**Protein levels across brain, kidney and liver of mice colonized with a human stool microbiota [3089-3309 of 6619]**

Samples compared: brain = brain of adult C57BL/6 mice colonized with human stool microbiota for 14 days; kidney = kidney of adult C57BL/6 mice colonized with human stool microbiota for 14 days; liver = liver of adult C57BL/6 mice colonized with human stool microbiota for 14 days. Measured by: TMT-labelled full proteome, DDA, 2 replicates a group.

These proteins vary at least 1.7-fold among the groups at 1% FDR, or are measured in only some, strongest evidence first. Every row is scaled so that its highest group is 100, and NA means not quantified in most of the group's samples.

gene,protein_name,brain,kidney,liver
Abi2,Abl interactor 2,100,34,35
Nadk2,"NAD kinase 2, mitochondrial",33,55,100
Sema4g,Semaphorin-4G,34,48,100
C1qtnf3,Complement C1q tumor necrosis factor-related protein 3,32,100,28
Rab5a,Ras-related protein Rab-5A,100,44,34
Tmem86a,Lysoplasmalogenase TMEM86A,32,100,35
Ubxn2b,UBX domain-containing protein 2B,100,51,34
Islr2,Immunoglobulin superfamily containing leucine-rich repeat protein 2,100,35,39
Ncoa7,Nuclear receptor coactivator 7,91,100,33
Src,Proto-oncogene tyrosine-protein kinase Src,100,57,34
Chat,Choline O-acetyltransferase,100,34,47
Pxdn,Peroxidasin homolog,30,100,52
Phldb2,Pleckstrin homology-like domain family B member 2,34,100,67
Ppl,Periplakin,34,100,75
Aida,"Axin interactor, dorsalization-associated protein",100,37,33
Ank3,Ankyrin-3,91,100,35
Lima1,LIM domain and actin-binding protein 1,35,93,100
Ccdc86,Coiled-coil domain-containing protein 86,35,100,90
Cela3b,Chymotrypsin-like elastase family member 3B,19,18,100
Kif21a,Kinesin-like protein KIF21A,100,37,35
Tbc1d16,"TBC1 domain family, member 16",37,33,100
Sh3tc2,SH3 domain and tetratricopeptide repeat-containing protein 2,34,100,66
Plekhg3,Pleckstrin homology domain-containing family G member 3,34,100,51
Pnma8b,PNMA family member 8B,100,34,33
Phactr3,Phosphatase and actin regulator 3,100,35,39
Fcgr4,Low affinity immunoglobulin gamma Fc region receptor III-A,33,56,100
Vdac2,Non-selective voltage-gated ion channel VDAC2,100,72,35
Oplah,5-oxoprolinase,34,100,95
Gprasp2,G-protein coupled receptor-associated sorting protein 2,100,26,29
Sdhb,"Succinate dehydrogenase [ubiquinone] iron-sulfur subunit, mitochondrial",35,100,64
Rpl14,Large ribosomal subunit protein eL14,35,53,100
Kng1,Kininogen-1,35,97,100
Rwdd2a,RWD domain-containing protein 2A,100,34,44
Deptor,DEP domain-containing mTOR-interacting protein,35,46,100
Sp4,Transcription factor Sp4,100,38,33
Cfap251,Cilia- and flagella-associated protein 251,100,23,17
Rbp4,Retinol-binding protein 4,29,97,100
Casq2,Calsequestrin-2,28,100,36
Ppp2r1a,Serine/threonine-protein phosphatase 2A 65 kDa regulatory subunit A alpha isoform,100,35,36
Nav3,Neuron navigator 3,100,35,39
Rps28,Small ribosomal subunit protein eS28,35,53,100
Scamp2,Secretory carrier-associated membrane protein 2,58,100,35
Sfrp1,Secreted frizzled-related protein 1,35,100,39
Syne1,Nesprin-1,100,35,35
Hacd2,Very-long-chain (3R)-3-hydroxyacyl-CoA dehydratase 2,34,100,74
Copz2,Coatomer subunit zeta-2,35,62,100
Cfap36,Cilia- and flagella-associated protein 36,100,42,35
Crtac1,Cartilage acidic protein 1,100,35,38
Fyb2,FYN-binding protein 2,35,39,100
Srgap1,SLIT-ROBO Rho GTPase-activating protein 1,100,36,35
Myh9,Myosin-9,35,100,67
Pla1a,Phospholipase A1 member A,35,76,100
Hamp2,Hepcidin-2,35,38,100
Abcc8,"ATP-binding cassette, sub-family C (CFTR/MRP), member 8",100,35,38
Pdia3,Protein disulfide-isomerase A3,35,61,100
Pcdh17,Protocadherin 17,100,35,35
Mfap5,Microfibrillar-associated protein 5,35,100,56
Klc2,Kinesin light chain 2,100,46,34
Ranbp3l,Ran-binding protein 3-like,35,100,38
Mthfd2l,"Bifunctional methylenetetrahydrofolate dehydrogenase/cyclohydrolase 2, mitochondrial",100,47,34
Atp6ap2,Renin receptor,100,39,31
Ccnk,Cyclin-K,33,53,100
Hace1,E3 ubiquitin-protein ligase HACE1,100,36,34
Gabarapl2,Gamma-aminobutyric acid receptor-associated protein-like 2,100,36,35
Fam107a,Actin-associated protein FAM107A,100,45,32
Tgtp2,T-cell-specific guanine nucleotide triphosphate-binding protein 2,34,100,84
Bco1,"Beta,beta-carotene 15,15'-dioxygenase",35,47,100
Brinp3,BMP/retinoic acid-inducible neural-specific protein 3,100,32,37
Twf2,Twinfilin-2,100,36,33
Sntb1,Beta-1-syntrophin,36,35,100
Rab17,Ras-related protein Rab-17,35,81,100
Gpr37l1,G-protein coupled receptor 37-like 1,100,33,44
Galnt16,Polypeptide N-acetylgalactosaminyltransferase 16,100,43,35
Epha7,Ephrin type-A receptor 7,100,26,27
Lmtk3,Serine/threonine-protein kinase LMTK3,100,36,35
Selenoo,"Protein adenylyltransferase SelO, mitochondrial",35,48,100
Dnase1l3,Deoxyribonuclease gamma,33,53,100
Ltbp1,Latent-transforming growth factor beta-binding protein 1,35,100,60
Chrna4,Neuronal acetylcholine receptor subunit alpha-4,100,37,35
Mocos,Molybdenum cofactor sulfurase,34,44,100
Mnt,Max-binding protein MNT,53,31,100
Fpgs,"Folylpolyglutamate synthase, mitochondrial",35,69,100
Col18a1,Collagen alpha-1(XVIII) chain,35,100,58
Csrp1,Cysteine and glycine-rich protein 1,100,75,35
Cp,Ceruloplasmin,35,90,100
Ugt8,2-hydroxyacylsphingosine 1-beta-galactosyltransferase,100,68,33
Epm2aip1,EPM2A-interacting protein 1,100,35,43
Ophn1,Oligophrenin-1,100,35,37
Camsap1,Calmodulin-regulated spectrin-associated protein 1,100,35,39
Rpl19,Large ribosomal subunit protein eL19,34,53,100
Osbp2,Oxysterol-binding protein 2,100,54,35
Ptpre,Receptor-type tyrosine-protein phosphatase epsilon,100,35,39
Fam117b,Protein FAM117B,100,42,34
Grid1,"Glutamate receptor ionotropic, delta-1",100,35,37
Tax1bp3,Tax1-binding protein 3,35,100,40
Pdp1,"[Pyruvate dehydrogenase [acetyl-transferring]]-phosphatase 1, mitochondrial",100,49,35
Rpl35,Large ribosomal subunit protein uL29,35,52,100
Atp2a3,Sarcoplasmic/endoplasmic reticulum calcium ATPase 3,100,47,35
Rab2b,Ras-related protein Rab-2B,100,39,35
Pycr2,Pyrroline-5-carboxylate reductase 2,100,43,35
Igkc,Immunoglobulin kappa constant,35,100,95
Ndel1,Nuclear distribution protein nudE-like 1,100,42,33
Rpl10,Large ribosomal subunit protein uL16,35,52,100
Tmed4,Transmembrane emp24 domain-containing protein 4,35,100,96
As3mt,Arsenite methyltransferase,35,87,100
Msrb1,Methionine-R-sulfoxide reductase B1,31,60,100
Tmem266,Transmembrane protein 266,100,28,39
Sftpb,Pulmonary surfactant-associated protein B,35,100,67
Serpina1a,Alpha-1-antitrypsin 1-1,31,100,85
Endod1,Endonuclease domain-containing 1 protein,100,40,32
Pspc1,Paraspeckle component 1,100,38,35
Sdc1,Syndecan-1,27,38,100
Kifbp,KIF-binding protein,100,42,35
Rpl24,Large ribosomal subunit protein eL24,33,51,100
Prpf40b,Pre-mRNA-processing factor 40 homolog B,100,40,35
Cd74,H-2 class II histocompatibility antigen gamma chain,35,100,77
Xxylt1,Xyloside xylosyltransferase 1,100,75,35
Sipa1l1,Signal-induced proliferation-associated 1-like protein 1,100,42,35
Abl2,Tyrosine-protein kinase ABL2,100,36,36
Etfa,"Electron transfer flavoprotein subunit alpha, mitochondrial",34,93,100
Arhgef26,Rho guanine nucleotide exchange factor (GEF) 26,65,35,100
Carns1,Carnosine synthase 1,100,35,38
Fahd2a,"Oxaloacetate tautomerase Fahd2a, mitochondrial",37,100,36
Rpl31,Large ribosomal subunit protein eL31,35,55,100
Gclc,Glutamate--cysteine ligase catalytic subunit,33,84,100
Tm7sf3,Transmembrane 7 superfamily member 3,35,100,51
Trim67,Tripartite motif-containing protein 67,100,33,34
Cdh11,Cadherin-11,100,48,34
Klk6,Kallikrein-related-peptidase 6,100,33,49
Sec11c,Signal peptidase complex catalytic subunit SEC11C,100,25,87
Rpl3,Large ribosomal subunit protein uL3,35,54,100
Map3k6,Mitogen-activated protein kinase kinase kinase 6,49,33,100
Rpl7,Large ribosomal subunit protein uL30,35,55,100
Gpn2,GPN-loop GTPase 2,35,58,100
Neurl1,E3 ubiquitin-protein ligase NEURL1,100,37,36
Cep192,Centrosomal protein 192,26,28,100
Calcoco1,Calcium-binding and coiled-coil domain-containing protein 1,100,40,35
Tspan14,Tetraspanin-14,43,100,34
Llgl1,Lethal(2) giant larvae protein homolog 1,100,36,40
Adam15,Disintegrin and metalloproteinase domain-containing protein 15,100,49,35
Ca15,Carbonic anhydrase 15,33,100,35
Tmem135,Transmembrane protein 135,31,78,100
Slc20a2,Sodium-dependent phosphate transporter 2,100,35,52
Bcas3,BCAS3 microtubule associated cell migration factor,100,35,49
Ddrgk1,DDRGK domain-containing protein 1,35,53,100
Ptprr,Receptor-type tyrosine-protein phosphatase R,100,33,41
Hapln3,Hyaluronan and proteoglycan link protein 3,100,35,34
Eef1a1,Elongation factor 1-alpha 1,35,52,100
Pex6,Peroxisomal ATPase PEX6,35,79,100
Tfr2,Transferrin receptor protein 2,33,31,100
Frmd4a,FERM domain-containing protein 4A,100,35,47
Enah,Protein enabled homolog,100,50,32
Rps6,Small ribosomal subunit protein eS6,35,54,100
Armc6,Armadillo repeat-containing protein 6,100,35,49
Tox2,TOX high mobility group box family member 2,100,40,36
Hdac11,Histone deacetylase 11,100,32,36
Arpc1a,Actin-related protein 2/3 complex subunit 1A,100,50,35
Fadd,FAS-associated death domain protein,36,100,95
Yif1a,Protein YIF1A,29,100,98
Got1,"Aspartate aminotransferase, cytoplasmic",100,32,78
Gga3,ADP-ribosylation factor-binding protein GGA3,100,35,51
Acot3,Acyl-coenzyme A thioesterase 3,31,97,100
C1galt1c1,C1GALT1-specific chaperone 1,36,100,91
Ssr3,Translocon-associated protein subunit gamma,36,43,100
Crabp1,Cellular retinoic acid-binding protein 1,100,35,42
Taf12,Transcription initiation factor TFIID subunit 12,27,63,100
Slc14a1,Urea transporter 1,100,73,33
Eps8,Epidermal growth factor receptor kinase substrate 8,69,100,35
Cltc,Clathrin heavy chain 1,100,45,36
Magix,PDZ domain-containing protein MAGIX,35,63,100
Hecw1,E3 ubiquitin-protein ligase HECW1,100,34,51
Spcs2,Signal peptidase complex subunit 2,35,59,100
Pxk,PX domain-containing protein kinase-like protein,36,90,100
Sfn,14-3-3 protein sigma,54,100,36
Dgkq,Diacylglycerol kinase theta,100,50,36
Dlgap3,Disks large-associated protein 3,100,43,36
Ap1m2,AP-1 complex subunit mu-2,33,100,49
Tagln,Transgelin,47,100,36
Ttc7a,Tetratricopeptide repeat protein 7A,35,100,62
Lysmd1,LysM and putative peptidoglycan-binding domain-containing protein 1,100,37,36
Tsc22d1,TSC22 domain family protein 1,100,43,32
Ppbp,Chemokine subfamily B Cys-X-Cys,33,75,100
Ece1,Endothelin-converting enzyme 1,37,36,100
Npc1,NPC intracellular cholesterol transporter 1,55,35,100
C9orf72,Guanine nucleotide exchange factor C9orf72 homolog,100,36,47
Acyp1,Acylphosphatase-1,100,51,35
Btnl9,Butyrophilin-like protein 9,36,100,49
Hbb-b2,Hemoglobin subunit beta-2,36,87,100
Tln1,Talin-1,36,100,64
Spr,Sepiapterin reductase,36,78,100
Emb,Embigin,100,85,36
Abcd1,ATP-binding cassette sub-family D member 1,36,80,100
Rpl26,Large ribosomal subunit protein uL24,36,54,100
Fut8,"Alpha-(1,6)-fucosyltransferase",64,100,36
Ntng2,Netrin-G2,100,36,40
Otub1,Ubiquitin thioesterase OTUB1,100,39,36
Sema4a,Semaphorin-4A,100,43,36
Rpl23a,Large ribosomal subunit protein uL23,36,56,100
Phlda3,Pleckstrin homology-like domain family A member 3,100,47,36
Purb,Transcriptional regulator protein Pur-beta,100,42,36
Ksr1,Kinase suppressor of Ras 1,100,36,37
Spsb2,SPRY domain-containing SOCS box protein 2,36,100,73
Gpr137b,Integral membrane protein GPR137B,100,54,33
Rps23,Small ribosomal subunit protein uS12,36,56,100
Lgals3,Galectin-3,36,100,51
Dctn5,Dynactin subunit 5,100,50,36
Plppr3,Phospholipid phosphatase-related protein type 3,100,36,37
Glcci1,Glucocorticoid-induced transcript 1 protein,100,39,36
Rpl37a,Large ribosomal subunit protein eL43,35,53,100
Txn,Thioredoxin,36,91,100
Mgat2,"Alpha-1,6-mannosyl-glycoprotein 2-beta-N-acetylglucosaminyltransferase",36,100,99
Mfsd1,Lysosomal dipeptide transporter MFSD1,34,100,63
Uxt,Protein UXT,100,40,36
Rassf5,Ras association domain-containing protein 5,100,36,51
Rpl18,Large ribosomal subunit protein eL18,36,57,100
Clstn1,Calsyntenin-1,100,40,32
Aco2,"Aconitate hydratase, mitochondrial",66,100,36
Slc9a1,Sodium/hydrogen exchanger 1,100,53,34
Q3UE31,Uncharacterized protein KIAA0930 homolog,100,45,36
Dnajc25,DnaJ homolog subfamily C member 25,36,42,100
Dlgap2,Disks large-associated protein 2,100,25,34